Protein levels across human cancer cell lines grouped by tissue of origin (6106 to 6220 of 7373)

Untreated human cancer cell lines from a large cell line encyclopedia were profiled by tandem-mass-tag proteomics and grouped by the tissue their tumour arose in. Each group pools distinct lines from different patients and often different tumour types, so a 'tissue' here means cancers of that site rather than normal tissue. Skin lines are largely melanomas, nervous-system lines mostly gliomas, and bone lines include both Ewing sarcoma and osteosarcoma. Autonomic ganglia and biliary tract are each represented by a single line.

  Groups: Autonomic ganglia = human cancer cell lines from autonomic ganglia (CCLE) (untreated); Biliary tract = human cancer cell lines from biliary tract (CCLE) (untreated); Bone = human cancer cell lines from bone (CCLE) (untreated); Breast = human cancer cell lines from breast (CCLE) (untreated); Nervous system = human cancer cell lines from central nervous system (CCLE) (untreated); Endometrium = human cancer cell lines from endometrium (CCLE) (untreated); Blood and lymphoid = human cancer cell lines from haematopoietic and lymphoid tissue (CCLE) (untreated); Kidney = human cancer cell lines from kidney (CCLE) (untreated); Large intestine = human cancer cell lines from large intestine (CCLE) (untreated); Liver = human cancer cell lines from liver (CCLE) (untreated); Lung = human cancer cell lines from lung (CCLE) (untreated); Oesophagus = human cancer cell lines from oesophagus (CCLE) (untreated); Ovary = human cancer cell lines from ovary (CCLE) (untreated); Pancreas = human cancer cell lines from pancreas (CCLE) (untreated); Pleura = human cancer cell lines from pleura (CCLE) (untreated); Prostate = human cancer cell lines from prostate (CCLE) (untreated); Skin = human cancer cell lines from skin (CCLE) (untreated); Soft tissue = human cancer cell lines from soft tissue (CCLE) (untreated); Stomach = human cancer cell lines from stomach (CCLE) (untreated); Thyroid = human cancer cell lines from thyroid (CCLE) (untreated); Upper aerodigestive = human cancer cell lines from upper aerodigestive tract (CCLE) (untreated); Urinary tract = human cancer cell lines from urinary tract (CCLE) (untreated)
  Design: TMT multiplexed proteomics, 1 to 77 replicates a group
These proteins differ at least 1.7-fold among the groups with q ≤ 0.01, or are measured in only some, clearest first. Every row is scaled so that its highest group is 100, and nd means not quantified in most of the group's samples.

Gene name	Name	Autonomic ganglia	Biliary tract	Bone	Breast	Nervous system	Endometrium	Blood and lymphoid	Kidney	Large intestine	Liver	Lung	Oesophagus	Ovary	Pancreas	Pleura	Prostate	Skin	Soft tissue	Stomach	Thyroid	Upper aerodigestive	Urinary tract
ZNF521	Zinc finger protein 521	42	nd	100	nd	nd	nd	nd	42	nd	nd	nd	nd	nd	nd	34	nd	nd	73	nd	nd	nd	nd
MAPK8IP3	C-Jun-amino-terminal kinase-interacting protein 3	55	32	39	63	58	50	60	71	58	54	60	46	69	54	100	52	67	54	56	43	52	57
UTP6	U3 small nucleolar RNA-associated protein 6 homolog	29	92	53	50	53	59	52	51	61	69	61	63	63	58	100	50	59	67	69	80	64	60
TRMT5	tRNA (guanine(37)-N(1))-methyltransferase	100	54	64	60	53	65	67	46	78	63	72	70	66	74	98	63	60	78	66	74	72	58
EBNA1BP2	Probable rRNA-processing protein EBP2	68	67	67	59	56	68	51	61	58	68	67	93	71	62	100	53	71	63	62	64	97	75
COPS7B	COP9 signalosome complex subunit 7b	98	77	89	69	79	91	96	86	81	73	86	66	83	76	93	85	76	100	75	73	56	61
GTF2H1	General transcription factor IIH subunit 1	96	69	77	60	62	89	56	71	65	74	68	82	66	85	71	65	68	84	59	64	100	76
CC2D1A	Coiled-coil and C2 domain-containing protein 1A	71	57	49	84	71	67	66	84	81	56	58	63	60	61	59	72	78	47	78	100	58	68
ADNP	Activity-dependent neuroprotector homeobox protein	65	53	100	58	49	83	52	43	59	56	55	61	53	55	43	57	56	53	54	44	57	73
DMD	Dystrophin	43	64	100	67	90	80	43	63	40	98	63	59	76	56	75	66	54	97	55	75	51	86
EXOSC2	Exosome complex component RRP4	97	70	82	64	68	91	54	63	63	79	74	98	68	73	88	68	71	90	68	100	81	85
JMJD6	Bifunctional arginine demethylase and lysyl-hydroxylase JMJD6	58	99	43	47	69	50	46	66	41	57	52	42	44	47	100	46	63	53	47	52	52	38
GNB2	Guanine nucleotide-binding protein G(I)/G(S)/G(T) subunit beta-2	92	93	92	70	100	79	60	88	64	72	79	98	88	90	57	75	70	65	70	76	91	73
DHRS13	Dehydrogenase/reductase SDR family member 13	39	65	61	100	75	78	54	62	60	95	73	78	65	66	34	79	65	66	63	66	91	77
NBN	Nibrin	51	89	87	73	54	54	73	65	61	66	70	84	87	92	82	64	57	58	63	84	83	100
MCOLN1	Mucolipin-1	100	nd	44	67	nd	60	38	nd	61	nd	63	nd	78	69	79	nd	nd	77	42	64	nd	71
RPS19BP1	Active regulator of SIRT1	69	61	73	60	45	80	67	60	76	83	70	83	88	85	100	83	72	80	74	59	74	67
CHD8	Chromodomain-helicase-DNA-binding protein 8	75	63	87	75	57	64	88	54	62	74	72	100	79	71	64	86	69	82	80	57	85	89
ADISSP	Adipose-secreted signaling protein	61	84	78	57	58	52	86	55	52	63	53	56	44	48	100	57	69	84	65	71	32	49
PRDX5	Peroxiredoxin-5, mitochondrial	100	62	57	79	60	59	97	76	86	65	74	63	88	79	68	82	59	46	79	47	70	68
CDIPT	CDP-diacylglycerol--inositol 3-phosphatidyltransferase	55	100	52	59	78	54	38	66	58	64	51	49	59	55	52	56	56	61	67	62	55	52
SUV39H2	Histone-lysine N-methyltransferase SUV39H2	40	nd	48	50	39	60	55	37	48	59	49	50	54	46	42	37	38	52	42	100	46	43
ZNF195	Zinc finger protein 195	nd	60	100	nd	47	67	85	nd	nd	nd	nd	nd	nd	nd	95	nd	nd	85	39	nd	44	nd
GAPDHS	Glyceraldehyde-3-phosphate dehydrogenase, testis-specific	100	66	70	79	83	57	94	100	81	62	81	70	78	64	78	72	100	75	81	67	62	65
RNF13	E3 ubiquitin-protein ligase RNF13	64	100	55	46	58	38	43	81	51	38	42	49	41	71	40	66	74	44	52	41	52	43
WRAP53	Telomerase Cajal body protein 1	64	69	100	66	62	90	89	56	67	75	78	80	66	64	41	80	58	58	70	56	71	90
TKT	Transketolase	44	91	30	77	100	64	63	90	58	97	80	74	65	60	80	62	86	75	61	82	40	52
HNRNPUL2	Heterogeneous nuclear ribonucleoprotein U-like protein 2	100	37	92	69	67	74	60	57	70	68	68	88	77	77	59	65	56	59	69	70	85	83
CHD2	Chromodomain-helicase-DNA-binding protein 2	43	90	61	67	74	63	62	69	66	75	74	77	81	80	81	69	66	74	73	100	98	73
MFSD14B	Hippocampus abundant transcript-like protein 1	nd	nd	44	75	nd	nd	nd	51	49	nd	nd	nd	65	nd	100	nd	68	nd	nd	48	nd	nd
RPL7A	Large ribosomal subunit protein eL8	37	74	59	68	73	47	68	87	70	75	67	55	69	70	92	61	79	76	86	100	88	59
SEMA3B	Semaphorin-3B	65	63	67	nd	nd	43	28	42	nd	nd	42	54	65	93	50	nd	85	100	73	47	80	42
TGS1	Trimethylguanosine synthase	60	57	89	66	62	84	100	68	72	62	71	87	68	58	80	51	83	76	68	52	74	82
KDM4A	Lysine-specific demethylase 4A	45	100	93	63	62	62	77	56	54	61	62	70	69	51	75	57	56	72	74	59	59	74
PRMT3	Protein arginine N-methyltransferase 3	58	44	51	50	49	39	66	63	58	47	55	57	37	44	100	50	62	63	44	74	44	40
SAP30L	Histone deacetylase complex subunit SAP30L	66	71	83	75	69	75	61	53	83	78	81	97	69	82	73	88	70	71	66	93	95	100
ERG28	Ergosterol biosynthetic protein 28 homolog	nd	100	55	54	57	68	38	37	54	54	50	54	64	42	51	36	46	40	56	85	76	56
CEP135	Centrosomal protein of 135 kDa	91	55	100	68	64	77	97	56	66	66	76	75	81	70	55	62	67	84	70	93	71	80
STX16	Syntaxin-16	79	nd	58	71	100	54	51	73	58	61	62	73	65	73	66	65	75	60	61	64	90	70
TMEM104	Transmembrane protein 104	nd	53	49	48	82	40	34	45	38	52	43	39	38	46	50	37	64	54	34	100	45	nd
ABCG2	Broad substrate specificity ATP-binding cassette transporter ABCG2	nd	nd	nd	nd	nd	nd	nd	nd	65	nd	100	95	nd	nd	nd	30	nd	nd	53	nd	53	nd
AHSA1	Activator of 90 kDa heat shock protein ATPase homolog 1	100	100	68	71	53	56	92	53	65	66	72	68	60	56	89	60	72	60	85	69	52	46
MAP3K20	Mitogen-activated protein kinase kinase kinase 20	43	56	35	34	41	38	44	61	44	48	40	35	34	32	100	38	32	39	46	85	35	30
FOXO1	Forkhead box protein O1	28	33	63	60	36	39	100	58	61	46	44	54	54	55	34	39	nd	50	63	30	nd	40
FASN	Fatty acid synthase	58	66	41	79	47	36	62	50	53	62	48	42	48	46	100	64	64	61	51	42	39	43
TRMT1L	tRNA (guanine(27)-N(2))-dimethyltransferase	56	100	30	40	43	55	49	48	47	45	51	46	52	51	32	39	48	50	46	52	46	38
ELOF1	Transcription elongation factor 1 homolog	nd	53	81	64	nd	60	100	68	61	57	69	76	72	52	nd	72	70	41	69	61	57	56
MRPS7	Small ribosomal subunit protein uS7m	94	95	90	64	60	79	49	55	65	76	77	79	76	69	67	100	72	68	56	70	83	59
SLC38A7	Sodium-coupled neutral amino acid transporter 7	nd	91	90	76	100	86	47	88	83	66	77	87	70	90	nd	67	77	65	74	97	91	73
ARID2	AT-rich interactive domain-containing protein 2	59	56	100	50	48	80	68	49	52	55	61	84	73	51	44	59	45	66	52	46	64	62
PABPC1L	Polyadenylate-binding protein 1-like	100	46	92	69	70	72	82	65	69	67	72	72	64	73	83	77	68	68	66	76	71	72
TINF2	TERF1-interacting nuclear factor 2	nd	68	64	73	72	77	94	63	80	100	84	99	83	87	nd	74	78	79	90	44	86	84
SNX17	Sorting nexin-17	50	38	42	52	64	45	57	70	54	48	49	40	44	58	100	45	63	63	70	72	50	52
LYRM4	LYR motif-containing protein 4	61	100	50	54	69	47	42	61	55	66	62	55	64	53	74	58	60	63	56	86	84	58
TTC5	Tetratricopeptide repeat protein 5	70	63	93	71	58	76	90	64	65	63	74	67	64	56	64	74	73	99	57	100	62	56
SLC1A1	Excitatory amino acid transporter 3	nd	nd	nd	nd	nd	nd	nd	nd	nd	nd	nd	nd	nd	nd	45	nd	nd	nd	nd	100	nd	nd
TTL	Tubulin--tyrosine ligase	61	nd	53	45	49	48	46	52	46	44	51	32	56	36	100	33	63	76	54	60	35	44
ZFYVE26	Zinc finger FYVE domain-containing protein 26	47	38	55	60	79	53	52	50	65	60	61	51	67	61	60	41	72	100	62	83	85	59
EIF4G3	Eukaryotic translation initiation factor 4 gamma 3	61	48	68	61	89	49	60	65	56	64	67	60	63	55	98	65	73	80	65	100	49	68
POLR3H	DNA-directed RNA polymerase III subunit RPC8	68	48	70	63	47	75	91	57	62	72	71	75	64	62	49	100	63	60	70	36	62	52
PPP1R10	Serine/threonine-protein phosphatase 1 regulatory subunit 10	100	43	60	54	51	76	72	41	59	57	61	61	56	65	45	88	53	58	50	50	75	71
SEC62	Translocation protein SEC62	54	87	49	66	84	62	45	76	57	63	63	62	85	58	84	46	60	63	60	77	100	52
MRPS18C	Small ribosomal subunit protein bS18m	100	40	60	49	33	46	79	36	56	42	47	58	54	52	38	57	49	43	42	29	48	43
SPRY2	Protein sprouty homolog 2	nd	nd	30	41	nd	nd	nd	34	57	nd	44	nd	75	nd	52	40	100	94	70	76	36	55
CDK5RAP1	Mitochondrial tRNA methylthiotransferase CDK5RAP1	50	100	54	50	51	48	40	46	49	69	56	63	60	59	91	48	55	70	48	64	64	59
UBE2S	Ubiquitin-conjugating enzyme E2 S	78	40	82	63	70	88	100	52	63	70	75	64	61	57	77	74	81	54	53	61	42	48
PEX26	Peroxisome assembly protein 26	65	64	nd	52	nd	60	nd	45	46	47	52	30	38	51	100	nd	60	63	44	29	60	55
IRS1	Insulin receptor substrate 1	30	39	100	50	60	31	36	55	66	62	49	59	37	52	41	49	36	66	63	42	49	38
SNX11	Sorting nexin-11	100	75	57	51	83	73	53	68	55	57	57	57	50	63	56	56	72	60	55	30	64	57
SMC2	Structural maintenance of chromosomes protein 2	65	49	81	71	73	62	100	69	66	71	72	78	63	58	83	54	72	78	71	99	71	77
QTRT1	Queuine tRNA-ribosyltransferase catalytic subunit 1	66	100	75	65	59	62	91	71	74	68	64	68	67	60	63	92	70	77	70	80	53	61
ABCC10	ATP-binding cassette sub-family C member 10	34	nd	42	54	61	41	28	36	40	52	44	43	41	44	100	nd	51	64	51	63	63	44
PPIF	Peptidyl-prolyl cis-trans isomerase F, mitochondrial	70	56	50	45	37	58	69	59	54	54	48	65	51	59	60	100	43	33	52	32	74	53
SMS	Spermine synthase	45	35	29	44	54	34	49	75	41	35	41	33	38	49	100	39	65	40	39	68	35	32
WDR62	WD repeat-containing protein 62	nd	78	66	72	80	66	100	66	53	66	76	60	71	53	43	60	65	59	74	73	41	69
BABAM2	BRISC and BRCA1-A complex member 2	61	93	65	74	71	66	88	97	73	74	75	69	70	73	100	54	68	76	69	87	55	68
UBE2J1	Ubiquitin-conjugating enzyme E2 J1	79	60	60	72	83	61	100	46	69	61	65	71	78	57	37	63	80	62	59	64	84	70
TMCC1	Transmembrane and coiled-coil domains protein 1	nd	69	81	56	64	70	46	68	58	61	62	54	62	63	27	43	47	65	74	100	68	59
KRI1	Protein KRI1 homolog	94	47	86	72	68	85	100	48	78	73	76	78	88	77	47	84	81	68	64	46	81	61
NDUFAF2	NADH dehydrogenase [ubiquinone] 1 alpha subcomplex assembly factor 2	100	38	59	45	33	58	67	35	61	45	53	51	55	66	59	50	52	43	48	44	61	50
RPL9	Large ribosomal subunit protein uL6	69	57	56	61	65	44	64	75	67	63	60	48	64	60	79	50	66	75	72	100	69	54
NCL	Nucleolin	65	68	100	60	51	90	77	54	73	66	74	86	76	73	78	95	66	90	66	51	88	73
CUL7	Cullin-7	46	nd	65	66	60	56	50	68	41	55	61	41	56	52	66	60	60	80	69	100	47	44
NUDT6	Nucleoside diphosphate-linked moiety X motif 6	100	63	29	37	27	59	37	27	42	27	39	37	39	33	33	76	37	52	32	50	33	35
SKP2	S-phase kinase-associated protein 2	99	nd	96	75	48	89	75	59	71	61	68	70	61	62	72	57	62	81	40	33	nd	100
UBR2	E3 ubiquitin-protein ligase UBR2	43	60	47	66	60	54	78	61	66	61	58	55	66	60	55	54	72	65	80	100	57	51
RGS3	Regulator of G-protein signaling 3	nd	33	33	62	51	33	40	65	46	33	33	32	33	46	43	100	28	67	63	79	47	27
GUK1	Guanylate kinase	100	62	45	77	62	55	76	57	62	43	51	46	57	59	56	86	55	50	60	35	57	50
POLR2F	DNA-directed RNA polymerases I, II, and III subunit RPABC2	65	59	100	49	49	62	99	38	66	58	66	64	68	64	78	80	69	71	61	51	89	70
BRPF1	Peregrin	51	77	94	97	80	86	100	61	83	84	85	99	87	71	56	92	82	85	94	73	70	89
RPL23	Large ribosomal subunit protein uL14	100	57	79	79	72	67	98	92	84	82	78	63	78	82	94	74	90	86	100	82	90	70
NOL11	Nucleolar protein 11	55	100	61	53	56	65	54	52	59	77	66	82	69	66	97	62	61	66	60	57	70	59
RIC1	Guanine nucleotide exchange factor subunit RIC1	nd	nd	35	45	48	nd	60	65	33	44	44	50	45	nd	56	39	43	54	67	100	55	64
BARD1	BRCA1-associated RING domain protein 1	76	96	79	65	77	68	96	48	76	71	78	100	69	83	48	64	69	68	67	57	85	86
SBF1	Myotubularin-related protein 5	40	58	61	79	94	52	78	87	76	86	72	78	65	74	77	65	100	78	87	84	72	88
TATDN2	3'-5' RNA nuclease TATDN2	nd	46	69	74	79	72	99	48	74	82	70	76	76	53	50	56	62	78	nd	100	67	85
CCNK	Cyclin-K	84	76	77	61	72	83	64	54	71	75	73	89	69	77	61	73	68	78	71	59	100	74
ARL2BP	ADP-ribosylation factor-like protein 2-binding protein	33	80	47	46	47	71	65	88	49	44	52	39	43	37	100	47	56	74	44	42	27	35
TMEM223	Transmembrane protein 223	61	50	58	55	61	61	44	61	54	61	64	78	61	60	49	41	51	43	48	63	100	58
FIGNL1	Fidgetin-like protein 1	97	63	88	87	73	73	100	66	80	63	73	87	65	62	58	69	85	74	74	66	63	87
CST4	Cystatin-S	nd	nd	nd	nd	nd	nd	nd	nd	100	nd	nd	nd	nd	nd	41	nd	nd	34	nd	65	nd	nd
MVB12A	Multivesicular body subunit 12A	100	34	61	65	60	49	88	64	83	43	65	54	49	70	77	67	80	57	59	56	59	51
TMEM184C	Transmembrane protein 184C	nd	nd	nd	94	100	71	44	87	70	58	74	79	74	67	69	72	70	59	92	53	86	nd
KCTD18	BTB/POZ domain-containing protein KCTD18	nd	44	85	59	74	66	43	59	55	54	56	100	59	55	71	56	53	53	53	91	79	66
EXOSC5	Exosome complex component RRP46	100	49	96	55	55	81	65	53	61	70	70	85	63	63	60	72	60	72	67	72	77	76
ZKSCAN8	Zinc finger protein with KRAB and SCAN domains 8	100	nd	95	63	83	69	100	63	60	71	81	80	77	57	48	79	72	80	47	99	80	65
HPS5	BLOC-2 complex member HPS5	nd	nd	51	62	84	60	69	93	62	62	65	62	59	73	69	51	91	60	65	100	73	66
SLMAP	Sarcolemmal membrane-associated protein	59	68	56	63	64	100	56	55	72	61	68	87	66	82	63	86	55	52	81	58	86	74
PREPL	Prolyl endopeptidase-like	65	67	65	53	68	73	59	61	59	62	63	42	46	58	100	53	62	72	53	57	44	51
NADK	NAD kinase	52	nd	67	60	58	56	100	57	62	58	60	43	45	nd	44	52	57	59	58	41	41	nd
PUS10	tRNA pseudouridine synthase Pus10	nd	53	42	41	42	37	49	43	43	56	39	28	39	35	100	49	39	47	31	nd	35	31
USP9X	Ubiquitin carboxyl-terminal hydrolase 9X	51	60	44	78	85	58	72	96	82	73	62	48	67	59	100	60	75	70	82	93	55	53
DCTN6	Dynactin subunit 6	83	64	68	64	66	65	100	84	68	63	68	56	64	59	60	75	70	63	67	63	58	77
ZDHHC3	Palmitoyltransferase ZDHHC3	nd	88	80	79	75	56	50	54	98	55	68	72	71	66	72	68	58	51	98	100	92	nd
UVRAG	UV radiation resistance-associated gene protein	46	75	54	77	73	62	99	71	72	61	72	70	64	72	100	68	86	54	65	83	52	60